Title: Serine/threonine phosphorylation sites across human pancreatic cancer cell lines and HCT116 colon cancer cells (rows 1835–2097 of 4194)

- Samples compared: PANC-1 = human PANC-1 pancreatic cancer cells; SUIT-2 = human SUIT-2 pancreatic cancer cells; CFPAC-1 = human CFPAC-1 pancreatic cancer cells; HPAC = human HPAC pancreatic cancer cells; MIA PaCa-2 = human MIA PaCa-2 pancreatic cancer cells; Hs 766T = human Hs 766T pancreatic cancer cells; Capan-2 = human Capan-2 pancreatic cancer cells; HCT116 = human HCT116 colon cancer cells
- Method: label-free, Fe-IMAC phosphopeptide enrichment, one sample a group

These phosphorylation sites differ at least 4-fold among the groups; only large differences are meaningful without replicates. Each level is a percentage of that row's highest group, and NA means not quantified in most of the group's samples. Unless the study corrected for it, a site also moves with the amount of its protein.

gene_name,residue,accession,protein_name,PANC-1,SUIT-2,CFPAC-1,HPAC,MIA PaCa-2,Hs 766T,Capan-2,HCT116
PLEC,S1732,Q15149,Plectin,9,9,20,22,8,100,15,8
LUZP1,S745,Q86V48,Leucine zipper protein 1,NA,NA,NA,NA,33,100,25,20
AHNAK,S5790,Q09666,Neuroblast differentiation-associated protein AHNAK,30,26,100,26,15,28,23,NA
SDCBP,S6,O00560,Syntenin-1,17,26,22,46,64,72,100,21
RIN1,S351,Q13671,Ras and Rab interactor 1,97,100,55,59,63,28,11,8
DUS3L,T273,Q96G46,tRNA-dihydrouridine(47) synthase [NAD(P)(+)]-like,NA,41,14,57,100,75,NA,56
TJP2,S1156,Q9UDY2,Tight junction protein 2,NA,9,44,100,17,26,55,NA
KIF13B,S1689,Q9NQT8,Kinesin-like protein KIF13B,NA,18,75,100,NA,11,16,1
PTPN23,S1123,Q9H3S7,Tyrosine-protein phosphatase non-receptor type 23,64,39,13,45,38,100,24,49
MAP1B,S1378,P46821,Microtubule-associated protein 1B,51,29,100,9,NA,NA,NA,NA
PKP3,S331,Q9Y446,Plakophilin-3,6,13,37,49,11,6,100,25
COBLL1,S256 and/or T260,Q53SF7,Cordon-bleu protein-like 1,NA,18,13,100,69,75,8,8
MAP4,S636,P27816,Microtubule-associated protein 4,100,49,NA,19,96,85,18,57
ABCC3,S911,O15438,ATP-binding cassette sub-family C member 3,18,18,100,21,NA,8,44,NA
EXOSC9,S392 and/or S394,Q06265,Exosome complex component RRP45,21,100,NA,38,75,52,66,NA
ACIN1,S365,Q9UKV3,Apoptotic chromatin condensation inducer in the nucleus,32,38,100,50,30,15,69,20
MRTFB,S543,Q9ULH7,Myocardin-related transcription factor B,100,21,27,17,11,19,36,51
DPYSL2,S522,Q16555,Dihydropyrimidinase-related protein 2,73,100,NA,46,43,NA,11,56
RSRC2,S30,Q7L4I2,Arginine/serine-rich coiled-coil protein 2,16,21,100,14,NA,NA,9,NA
MPRIP,S1016,Q6WCQ1,Myosin phosphatase Rho-interacting protein,NA,85,41,23,100,68,12,NA
MIEF1,S59,Q9NQG6,Mitochondrial dynamics protein MIEF1,NA,NA,NA,56,31,100,22,92
SAMD4B,S252,Q5PRF9,Protein Smaug homolog 2,100,9,9,8,7,NA,9,10
SPECC1L,S385,Q69YQ0,Cytospin-A,NA,34,6,NA,100,26,7,12
WDR20,S491,Q8TBZ3,WD repeat-containing protein 20,20,48,41,26,51,27,34,100
NFIC,S339,P08651,Nuclear factor 1 C-type,28,84,22,36,100,67,49,83
MIOS,S766,Q9NXC5,GATOR2 complex protein MIOS,100,84,17,31,57,62,42,73
TGFB1I1,S68,O43294,Transforming growth factor beta-1-induced transcript 1 protein,25,98,100,14,40,75,NA,6
AHNAK,T4430,Q09666,Neuroblast differentiation-associated protein AHNAK,100,30,31,24,65,14,NA,NA
BANF1,T3 and/or S4,O75531,Barrier-to-autointegration factor,17,39,22,NA,100,98,18,13
AHNAK2,S1710,Q8IVF2,Protein AHNAK2,100,50,NA,NA,31,NA,7,NA
SPAG9,T226,O60271,C-Jun-amino-terminal kinase-interacting protein 4,100,51,79,21,NA,NA,24,NA
PPL,S1657,O60437,Periplakin,13,NA,25,51,5,31,100,NA
PRPF40B,S764,Q6NWY9,Pre-mRNA-processing factor 40 homolog B,23,32,100,58,22,13,56,61
EXOC1,S473,Q9NV70,Exocyst complex component 1,37,28,43,100,20,9,26,54
LTV1,S331,Q96GA3,Protein LTV1 homolog,43,56,9,16,14,35,14,100
ACIN1,S240 and/or S243,Q9UKV3,Apoptotic chromatin condensation inducer in the nucleus,35,17,76,73,15,78,100,81
MAP2K2,S306,P36507,Dual specificity mitogen-activated protein kinase kinase 2,22,49,25,35,54,100,66,NA
SRRM2,S1616 and/or S1618 and/or S1620,Q9UQ35,Serine/arginine repetitive matrix protein 2,6,9,33,27,40,25,39,100
PPP1R9B,S100,Q96SB3,Neurabin-2,20,NA,NA,NA,NA,NA,11,100
PTK2,S910,Q05397,Focal adhesion kinase 1,25,46,51,75,20,53,33,100
FRMD4A,S694,Q9P2Q2,FERM domain-containing protein 4A,28,100,10,NA,NA,NA,NA,NA
ARHGAP21,S881,Q5T5U3,Rho GTPase-activating protein 21,NA,19,100,NA,NA,NA,NA,87
AHNAK2,S4897,Q8IVF2,Protein AHNAK2,100,82,NA,13,35,NA,NA,NA
DOCK9,S927,Q9BZ29,Dedicator of cytokinesis protein 9,10,50,74,100,24,79,63,10
CSTF2T,S563,Q9H0L4,Cleavage stimulation factor subunit 2 tau variant,NA,34,48,100,48,10,60,50
CAST,S373,P20810,Calpastatin,23,18,37,22,9,100,16,11
BCAR3,S370,O75815,Breast cancer anti-estrogen resistance protein 3,13,37,67,100,73,49,65,13
RTN4,S7,Q9NQC3,Reticulon-4,100,36,96,29,40,21,48,23
ITGB4,S1503,P16144,Integrin beta-4,NA,19,100,67,NA,NA,NA,NA
TJP2,S192,Q9UDY2,Tight junction protein 2,NA,11,15,100,26,15,54,5
AKT2,S126,P31751,RAC-beta serine/threonine-protein kinase,100,NA,NA,NA,4,NA,NA,NA
TNS3,S1441,Q68CZ2,Tensin-3,73,100,42,13,80,73,55,16
MYO18A,S1942,Q92614,Unconventional myosin-XVIIIa,73,100,76,59,81,21,NA,NA
HID1,S593,Q8IV36,Protein HID1,NA,16,100,40,NA,NA,81,93
IRS2,S1100,Q9Y4H2,Insulin receptor substrate 2,6,42,29,100,28,33,32,3
KRT8,S258,P05787,"Keratin, type II cytoskeletal 8",36,19,100,89,11,6,13,1
HELZ2,S585,Q9BYK8,3'-5' exoribonuclease HELZ2,16,NA,100,46,NA,40,49,58
POLR1G,S285,O15446,DNA-directed RNA polymerase I subunit RPA34,36,100,5,8,84,85,25,94
MACC1,S34,Q6ZN28,Metastasis-associated in colon cancer protein 1,NA,21,100,38,NA,NA,NA,NA
KLC1,S524,Q07866,Kinesin light chain 1,26,29,20,27,75,100,27,23
UBR4,S181,Q5T4S7,E3 ubiquitin-protein ligase UBR4,16,26,73,100,75,90,NA,NA
DIDO1,T1256,Q9BTC0,Death-inducer obliterator 1,NA,56,5,87,83,47,55,100
SH3BP4,S296,Q9P0V3,SH3 domain-binding protein 4,72,24,24,38,NA,100,NA,48
TRIO/KALRN,S1779,O75962,Triple functional domain protein,100,61,26,27,38,75,28,10
CDC42EP2,S109,O14613,Cdc42 effector protein 2,26,NA,49,59,100,23,29,9
JUP,S665,P14923,Junction plakoglobin,44,NA,100,23,NA,16,60,15
SPRY4,S125,Q9C004,Protein sprouty homolog 4,50,100,57,34,NA,51,17,75
SIPA1L3,S1364,O60292,Signal-induced proliferation-associated 1-like protein 3,NA,21,35,7,100,12,17,NA
MTA1,S576,Q13330,Metastasis-associated protein MTA1,NA,68,17,NA,100,79,57,71
HMGA1,S9,P17096,High mobility group protein HMG-I/HMG-Y,20,44,47,42,100,41,38,19
MAP1B,S1208,P46821,Microtubule-associated protein 1B,39,28,100,NA,NA,7,NA,NA
BCLAF1,S531,Q9NYF8,Bcl-2-associated transcription factor 1,47,53,35,65,38,21,25,100
INTS10,S231,Q9NVR2,Integrator complex subunit 10,45,58,NA,23,100,88,33,78
NDRG3,S361,Q9UGV2,Protein NDRG3,29,71,27,20,41,100,45,34
ESYT1,S820,Q9BSJ8,Extended synaptotagmin-1,76,28,100,51,19,21,27,20
CTPS1,S571 and/or S573 and/or S574,P17812,CTP synthase 1,8,29,18,10,16,25,10,100
PSIP1,T140,O75475,PC4 and SFRS1-interacting protein,NA,NA,7,9,100,NA,NA,NA
XRCC1,S241,P18887,DNA repair protein XRCC1,36,57,20,40,97,100,81,56
MAP1B,S1797,P46821,Microtubule-associated protein 1B,75,100,NA,35,NA,22,6,NA
TAOK3,S331,Q9H2K8,Serine/threonine-protein kinase TAO3,43,35,47,25,100,17,68,NA
LIMD1,S184,Q9UGP4,LIM domain-containing protein 1,39,NA,NA,100,17,36,NA,40
FAM83H,S925,Q6ZRV2,Protein FAM83H,32,19,54,87,44,54,100,24
RPS6,S244,P62753,Small ribosomal subunit protein eS6,42,16,8,NA,8,73,26,100
PLEKHA7,S536,Q6IQ23,Pleckstrin homology domain-containing family A member 7,NA,NA,NA,NA,NA,NA,100,6
FOXA1,S307,P55317,Hepatocyte nuclear factor 3-alpha,NA,19,27,100,NA,NA,12,NA
ITPRID2,S111,P28290,Protein ITPRID2,56,100,45,17,25,37,42,95
RNF20,S525,Q5VTR2,E3 ubiquitin-protein ligase BRE1A,19,19,14,9,31,NA,NA,100
DNAJA1,S335,P31689,DnaJ homolog subfamily A member 1,66,85,47,35,32,54,13,100
RCHY1,S257,Q96PM5,RING finger and CHY zinc finger domain-containing protein 1,NA,NA,NA,21,100,NA,NA,43
OPTN,S198,Q96CV9,Optineurin,12,60,42,20,100,58,41,NA
CTNND1,S47,O60716,Catenin delta-1,39,NA,10,NA,NA,100,NA,NA
DENND4C,S741,Q5VZ89,DENN domain-containing protein 4C,47,100,50,76,57,20,65,46
RAB11FIP1,S501,Q6WKZ4,Rab11 family-interacting protein 1,13,70,100,72,18,NA,59,24
ACBD5,S200,Q5T8D3,Acyl-CoA-binding domain-containing protein 5,36,36,100,19,21,23,40,17
HDAC4/HDAC9/HDAC5,S266,P56524,Histone deacetylase 4,NA,60,85,63,24,43,100,16
ERBIN,S1310,Q96RT1,Erbin,10,8,100,21,NA,NA,14,NA
PRC1,T481,O43663,Protein regulator of cytokinesis 1,54,34,52,23,100,70,85,35
NOP2,S181 and/or T185,P46087,28S rRNA (cytosine(4447)-C(5))-methyltransferase,35,54,22,44,60,59,65,100
DNTTIP2,S381,Q5QJE6,Deoxynucleotidyltransferase terminal-interacting protein 2,31,61,8,17,61,76,32,100
SAFB,S383,Q15424,Scaffold attachment factor B1,22,27,22,37,40,44,36,100
CYBRD1,S284,Q53TN4,Plasma membrane ascorbate-dependent reductase CYBRD1,NA,NA,NA,19,100,62,17,32
ARID4A,S864,P29374,AT-rich interactive domain-containing protein 4A,NA,32,18,42,100,29,68,41
PTK2B,S375,Q14289,Protein-tyrosine kinase 2-beta,NA,NA,73,100,13,7,53,4
PKN2,S110,Q16513,Serine/threonine-protein kinase N2,71,17,16,100,25,33,50,23
EDAR,S274,Q9UNE0,Tumor necrosis factor receptor superfamily member EDAR,NA,51,NA,100,NA,18,36,NA
NAMPT,S472,P43490,Nicotinamide phosphoribosyltransferase,30,NA,100,NA,NA,24,3,35
PHLDB1,S1017,Q86UU1,Pleckstrin homology-like domain family B member 1,56,22,NA,8,NA,43,100,12
ECE1,S34,P42892,Endothelin-converting enzyme 1,78,11,37,23,32,100,20,10
USP6NL,S642,Q92738,USP6 N-terminal-like protein,30,29,100,43,18,11,39,NA
TNKS1BP1,S601,Q9C0C2,182 kDa tankyrase-1-binding protein,8,25,100,21,60,90,23,10
RRP1B,S458,Q14684,Ribosomal RNA processing protein 1 homolog B,19,63,NA,18,NA,18,NA,100
SYMPK,S494,Q92797,Symplekin,NA,NA,NA,48,41,15,NA,100
KHDC4,S571 and/or S572,Q7Z7F0,KH homology domain-containing protein 4,28,24,11,NA,28,37,NA,100
TJP3,S203,O95049,Tight junction protein ZO-3,1,5,62,NA,7,NA,100,17
CAP2,S312,P40123,Adenylyl cyclase-associated protein 2,100,33,15,NA,NA,57,NA,NA
RPLP2/RPLP1,S105,P05387,Large ribosomal subunit protein P2,55,63,100,72,50,25,58,47
TJP1,S277 and/or S280,Q07157,Tight junction protein 1,51,NA,NA,100,55,24,NA,NA
CDK17,S137,Q00537,Cyclin-dependent kinase 17,20,28,23,17,100,27,7,43
ITPRID2,T1140,P28290,Protein ITPRID2,32,100,99,27,20,22,21,58
MADD,S156,Q8WXG6,MAP kinase-activating death domain protein,57,40,100,35,NA,36,NA,21
ADAR,S825,P55265,Double-stranded RNA-specific adenosine deaminase,25,36,NA,NA,32,25,18,100
WASHC2A/WASHC2C,S728,Q641Q2,WASH complex subunit 2A,100,98,30,25,67,71,29,35
KHNYN,S353 and/or S359,O15037,Protein KHNYN,21,NA,100,41,18,18,40,24
CEP170,S446,Q5SW79,Centrosomal protein of 170 kDa,39,NA,23,3,NA,100,12,9
PJA1,S265,Q8NG27,E3 ubiquitin-protein ligase Praja-1,NA,25,100,12,14,31,31,14
FXR1,S485,P51114,RNA-binding protein FXR1,100,49,38,17,45,NA,16,NA
WASHC2C,S539,Q9Y4E1,WASH complex subunit 2C,100,82,52,33,68,25,14,8
TOMM34,S186,Q15785,Mitochondrial import receptor subunit TOM34,18,37,72,NA,48,100,20,64
PURB,S101,Q96QR8,Transcriptional regulator protein Pur-beta,100,75,88,86,98,18,31,19
ATRX,S33,P46100,Transcriptional regulator ATRX,4,NA,NA,NA,NA,44,100,76
LMO7,S1197,Q8WWI1,LIM domain only protein 7,6,NA,64,100,23,21,27,NA
POF1B,S98,Q8WVV4,Protein POF1B,NA,13,56,100,NA,NA,92,NA
ERBB2,T701,P04626,Receptor tyrosine-protein kinase erbB-2,NA,9,57,46,5,NA,100,25
PPFIBP1,S37,Q86W92,Liprin-beta-1,100,46,15,28,54,37,69,86
CLTA,S206,P09496,Clathrin light chain A,25,25,100,82,24,4,37,53
PSIP1,S106,O75475,PC4 and SFRS1-interacting protein,34,72,15,41,100,30,36,35
ETS1,S282,P14921,Protein C-ets-1,18,49,NA,23,100,41,NA,NA
PARD3,S695,Q8TEW0,Partitioning defective 3 homolog,19,33,100,10,26,11,18,33
ARHGEF2,S960,Q92974,Rho guanine nucleotide exchange factor 2,31,31,100,11,11,13,NA,13
TMEM87A,S475,Q8NBN3,Transmembrane protein 87A,32,17,100,84,14,64,34,93
MTA2,S435,O94776,Metastasis-associated protein MTA2,48,57,30,21,62,52,43,100
RPLP2,S79,P05387,Large ribosomal subunit protein P2,20,43,100,36,27,55,48,59
SLC16A1,S467,P53985,Monocarboxylate transporter 1,20,60,NA,52,41,19,38,100
BAIAP2L1,S281,Q9UHR4,BAR/IMD domain-containing adapter protein 2-like 1,100,32,31,83,10,8,34,16
AFDN,S1799,P55196,Afadin,100,39,62,61,36,53,19,18
TJP2,S286,Q9UDY2,Tight junction protein 2,6,12,29,100,24,NA,49,6
ATRX,S1011 and/or S1012 and/or S1013,P46100,Transcriptional regulator ATRX,22,33,NA,34,93,NA,100,77
DDX41,S21 and/or S23,Q9UJV9,Probable ATP-dependent RNA helicase DDX41,80,41,18,38,65,52,34,100
OCIAD1,S108,Q9NX40,OCIA domain-containing protein 1,26,14,12,6,26,29,100,28
DIDO1,T151 and/or S152 and/or S154,Q9BTC0,Death-inducer obliterator 1,21,23,40,77,86,65,90,100
KIF13B,S1797,Q9NQT8,Kinesin-like protein KIF13B,NA,18,65,100,5,5,14,NA
IRAK2,S144,O43187,Interleukin-1 receptor-associated kinase-like 2,31,NA,19,23,NA,97,100,NA
EEF1AKMT1,S2,Q8WVE0,EEF1A lysine methyltransferase 1,55,71,22,31,70,42,54,100
ARHGEF28,S486,Q8N1W1,Rho guanine nucleotide exchange factor 28,18,28,100,49,20,22,40,NA
LSG1,S252,Q9H089,Large subunit GTPase 1 homolog,87,44,30,83,100,29,23,76
SRRM2,S2688,Q9UQ35,Serine/arginine repetitive matrix protein 2,100,NA,NA,NA,43,NA,NA,25
OXR1,S202,Q8N573,Oxidation resistance protein 1,6,22,44,82,NA,53,100,12
MTCL1,S263,Q9Y4B5,Microtubule cross-linking factor 1,45,100,34,NA,NA,56,11,42
ZBTB21,S411,Q9ULJ3,Zinc finger and BTB domain-containing protein 21,34,36,22,19,15,NA,15,100
DGCR8,S271 and/or S275,Q8WYQ5,Microprocessor complex subunit DGCR8,15,34,NA,40,53,55,44,100
CRYBG1,T933,Q9Y4K1,Beta/gamma crystallin domain-containing protein 1,88,NA,100,17,NA,NA,13,NA
TIMELESS,S1149,Q9UNS1,Protein timeless homolog,20,26,NA,NA,13,7,14,100
AKAP13,S1602,Q12802,A-kinase anchor protein 13,100,NA,10,23,NA,NA,NA,NA
CTNNA2,S651,P26232,Catenin alpha-2,6,NA,61,51,NA,15,100,8
REPS1,S166,Q96D71,RalBP1-associated Eps domain-containing protein 1,44,48,17,NA,25,23,56,100
ZC3H18,S110,Q86VM9,Zinc finger CCCH domain-containing protein 18,24,35,100,97,68,NA,84,35
FOXO1,S470,Q12778,Forkhead box protein O1,NA,NA,17,NA,NA,100,NA,NA
PLEKHA7,S867 and/or T870,Q6IQ23,Pleckstrin homology domain-containing family A member 7,NA,7,27,27,11,NA,100,NA
KRI1,S639,Q8N9T8,Protein KRI1 homolog,64,78,20,26,100,56,NA,NA
ITPRID2,S767,P28290,Protein ITPRID2,34,100,63,25,21,13,23,56
LAD1,S121 and/or S123,O00515,Ladinin-1,NA,NA,100,9,5,NA,86,41
ITGB4,S1547,P16144,Integrin beta-4,6,11,47,22,28,17,100,NA
DCP2,S246 and/or S247 and/or S249,Q8IU60,m7GpppN-mRNA hydrolase,36,53,83,83,50,13,100,78
RBM34,S28,P42696,RNA-binding protein 34,100,72,16,34,82,44,27,94
IRS1,S330,P35568,Insulin receptor substrate 1,30,49,62,100,19,27,26,NA
HJURP,S448,Q8NCD3,Holliday junction recognition protein,59,85,21,25,100,30,22,61
PLEKHF1,S227,Q96S99,Pleckstrin homology domain-containing family F member 1,100,27,NA,46,24,45,92,26
CD44,S697,P16070,CD44 antigen,90,53,38,NA,100,35,NA,21
SF3B1,S488,O75533,Splicing factor 3B subunit 1,46,33,100,38,42,19,20,28
SNRPF,S2,P62306,Small nuclear ribonucleoprotein F,70,53,16,100,26,47,19,16
DDX42,S754,Q86XP3,ATP-dependent RNA helicase DDX42,62,84,56,22,42,22,32,100
ARFGEF2,S614,Q9Y6D5,Brefeldin A-inhibited guanine nucleotide-exchange protein 2,NA,24,40,48,38,100,69,NA
CDC42EP4,S64,Q9H3Q1,Cdc42 effector protein 4,90,16,70,100,18,52,78,14
SSX2IP,S312,Q9Y2D8,Afadin- and alpha-actinin-binding protein,45,33,7,6,12,46,9,100
ARHGAP45,S23,Q92619,Rho GTPase-activating protein 45,72,52,39,72,23,100,58,48
MAP4,S825,P27816,Microtubule-associated protein 4,100,49,15,16,20,47,19,25
DAB2,S401,P98082,Disabled homolog 2,NA,16,16,8,72,100,NA,14
NIBAN1,S582,Q9BZQ8,Protein Niban 1,8,43,NA,100,61,35,NA,NA
EPB41L2,S499,O43491,Band 4.1-like protein 2,NA,23,100,NA,36,NA,22,NA
CUL4A,S10,Q13619,Cullin-4A,37,19,20,39,100,72,29,34
MACC1,S191,Q6ZN28,Metastasis-associated in colon cancer protein 1,NA,19,100,26,NA,NA,26,NA
AHNAK,S5731,Q09666,Neuroblast differentiation-associated protein AHNAK,100,34,71,59,73,25,18,8
SAMD4B,S592,Q5PRF9,Protein Smaug homolog 2,100,8,13,6,NA,11,11,9
BCAR3,S290,O75815,Breast cancer anti-estrogen resistance protein 3,19,51,72,54,30,100,27,7
TRIM47,S588,Q96LD4,E3 ubiquitin-protein ligase TRIM47,100,17,64,39,12,32,20,68
WDCP,S690,Q9H6R7,WD repeat and coiled-coil-containing protein,87,78,31,20,27,25,10,100
PHRF1,S1124,Q9P1Y6,PHD and RING finger domain-containing protein 1,100,10,27,58,66,54,61,58
GIGYF2,S160,Q6Y7W6,GRB10-interacting GYF protein 2,73,35,52,25,35,71,18,100
PDLIM2,S124 and/or S129,Q96JY6,PDZ and LIM domain protein 2,10,29,100,21,91,82,NA,12
SH3BP1/BARGIN,S262,Q9Y3L3,SH3 domain-binding protein 1,21,22,32,48,10,7,13,100
SUZ12,S583,Q15022,Polycomb protein SUZ12,99,100,NA,NA,NA,NA,8,NA
DAXX,S671,Q9UER7,Death domain-associated protein 6,93,100,68,58,61,27,22,30
NEK1,S1052,Q96PY6,Serine/threonine-protein kinase Nek1,40,36,16,NA,32,59,100,67
MYO18A,S74,Q92614,Unconventional myosin-XVIIIa,17,35,100,48,30,NA,20,11
GOLM1,T255,Q8NBJ4,Golgi membrane protein 1,NA,NA,NA,12,6,NA,100,13
SLCO4A1,T37,Q96BD0,Solute carrier organic anion transporter family member 4A1,69,100,52,74,11,NA,66,23
TSSC4,S132,Q9Y5U2,U5 small nuclear ribonucleoprotein TSSC4,100,67,NA,NA,60,25,17,95
AFAP1,S277,Q8N556,Actin filament-associated protein 1,NA,NA,19,23,100,74,NA,NA
MAPK6,S189,Q16659,Mitogen-activated protein kinase 6,54,16,100,7,7,9,3,13
HMGN1,S86,P05114,Non-histone chromosomal protein HMG-14,NA,34,100,52,24,18,53,NA
PDLIM2,S161,Q96JY6,PDZ and LIM domain protein 2,NA,12,85,NA,NA,100,9,NA
UHRF1,S287,Q96T88,E3 ubiquitin-protein ligase UHRF1,13,33,41,26,61,21,42,100
VIM,S29,P08670,Vimentin,100,68,36,NA,17,NA,NA,NA
BIN1,S303,O00499,Myc box-dependent-interacting protein 1,42,49,100,NA,23,18,45,34
CTNND1,S171,O60716,Catenin delta-1,5,NA,63,100,NA,NA,90,12
ESAM,S359,Q96AP7,Endothelial cell-selective adhesion molecule,NA,NA,64,100,5,NA,NA,NA
TACC3,S250,Q9Y6A5,Transforming acidic coiled-coil-containing protein 3,62,42,78,4,77,74,93,100
RALGPS2,S296,Q86X27,Ras-specific guanine nucleotide-releasing factor RalGPS2,12,28,55,100,41,NA,61,21
USP47,S933,Q96K76,Ubiquitin carboxyl-terminal hydrolase 47,55,NA,31,41,55,24,100,22
WDR62,S1228,O43379,WD repeat-containing protein 62,100,26,37,43,28,30,21,31
CEP170B,S1135,Q9Y4F5,Centrosomal protein of 170 kDa protein B,12,22,70,100,30,29,46,54
DPF2,T176,Q92785,Zinc finger protein ubi-d4,100,17,14,13,27,19,36,75
VPS50,S498,Q96JG6,Syndetin,83,68,30,18,100,40,42,61
VPS50,S494,Q96JG6,Syndetin,83,NA,30,18,100,40,42,61
UBR4,S362,Q5T4S7,E3 ubiquitin-protein ligase UBR4,12,33,100,56,14,34,24,24
RIC8A,S502,Q9NPQ8,Chaperone Ric-8A,52,29,18,27,59,55,100,NA
XRCC1,S266,P18887,DNA repair protein XRCC1,61,47,17,29,37,42,42,100
SLC4A7,S407,Q9Y6M7,Sodium bicarbonate cotransporter 3,100,63,7,9,11,NA,NA,NA
SOD1,S99,P00441,Superoxide dismutase [Cu-Zn],NA,33,NA,NA,12,NA,NA,100
SMARCA4,S1570 and/or S1575 and/or S1586,P51532,SWI/SNF-related matrix-associated actin-dependent regulator of chromatin subfamily A member 4,NA,29,49,100,44,14,NA,93
NAP1L1,S10,P55209,Nucleosome assembly protein 1-like 1,100,48,NA,31,74,53,15,27
NSUN2,S456,Q08J23,RNA cytosine C(5)-methyltransferase NSUN2,60,52,24,100,52,78,64,32
WNK1,S2372,Q9H4A3,Serine/threonine-protein kinase WNK1,67,11,15,11,100,33,14,NA
MTSS2,S612,Q765P7,Protein MTSS 2,41,12,70,14,100,13,41,NA
FBXO4,S12,Q9UKT5,F-box only protein 4,22,5,33,100,23,52,71,22
PPP1R18,S368,Q6NYC8,Phostensin,80,100,65,15,30,82,NA,22
SAFB,S601,Q15424,Scaffold attachment factor B1,27,46,63,28,41,24,48,100
CDK16,S153,Q00536,Cyclin-dependent kinase 16,100,72,40,22,62,76,32,58
PSIP1,S271,O75475,PC4 and SFRS1-interacting protein,NA,27,14,58,100,36,33,NA
PSIP1,T272 and/or S273,O75475,PC4 and SFRS1-interacting protein,NA,27,14,58,100,36,33,73
PDCD5,S119,O14737,Programmed cell death protein 5,100,46,34,49,38,34,22,48
SETDB1,S1066,Q15047,Histone-lysine N-methyltransferase SETDB1,22,56,20,18,100,81,58,63
CEP170,S881,Q5SW79,Centrosomal protein of 170 kDa,36,14,18,NA,20,100,27,19
ACBD5,S196,Q5T8D3,Acyl-CoA-binding domain-containing protein 5,NA,32,100,15,NA,20,46,15
MDC1,S504,Q14676,Mediator of DNA damage checkpoint protein 1,NA,NA,NA,NA,NA,26,23,100
GPRIN1,S615,Q7Z2K8,G protein-regulated inducer of neurite outgrowth 1,100,68,20,10,7,24,48,41
RRN3,S170 and/or S172,Q9NYV6,RNA polymerase I-specific transcription initiation factor RRN3,44,20,13,NA,18,45,43,100
NUCKS1,S204,Q9H1E3,Nuclear ubiquitous casein and cyclin-dependent kinase substrate 1,46,41,100,55,45,45,68,23
TNIK,S769,Q9UKE5,TRAF2 and NCK-interacting protein kinase,NA,21,46,83,72,NA,28,100
PABIR2,S50,Q7Z309,PABIR family member 2,25,100,6,14,14,16,14,27
GCFC2,S96 and/or T97,P16383,Intron Large complex component GCFC2,60,100,23,20,83,23,28,52
TJP2,S978,Q9UDY2,Tight junction protein 2,5,13,40,100,26,22,82,9
MAP1B,S1256,P46821,Microtubule-associated protein 1B,31,16,100,16,NA,NA,NA,NA
ASAP1,S839,Q9ULH1,"Arf-GAP with SH3 domain, ANK repeat and PH domain-containing protein 1",64,48,28,74,100,38,39,21
ITPRID2,S1134,P28290,Protein ITPRID2,25,48,100,26,15,10,12,19
ITPRID2,T1132,P28290,Protein ITPRID2,25,48,100,NA,15,10,12,NA
ROCK2,S1137,O75116,Rho-associated protein kinase 2,42,100,66,19,59,25,26,6
CEP170,S356,Q5SW79,Centrosomal protein of 170 kDa,81,99,80,NA,64,100,44,13
AEBP2,S206,Q6ZN18,Zinc finger protein AEBP2,17,48,12,22,35,26,36,100
ITPRID2,S739,P28290,Protein ITPRID2,40,70,76,14,16,35,25,100
ITPRID2,S737,P28290,Protein ITPRID2,NA,24,6,7,16,35,25,100
BAIAP2L1,T252,Q9UHR4,BAR/IMD domain-containing adapter protein 2-like 1,6,20,51,100,11,NA,NA,NA
PROSER2,S311,Q86WR7,Proline and serine-rich protein 2,NA,27,100,45,59,15,90,31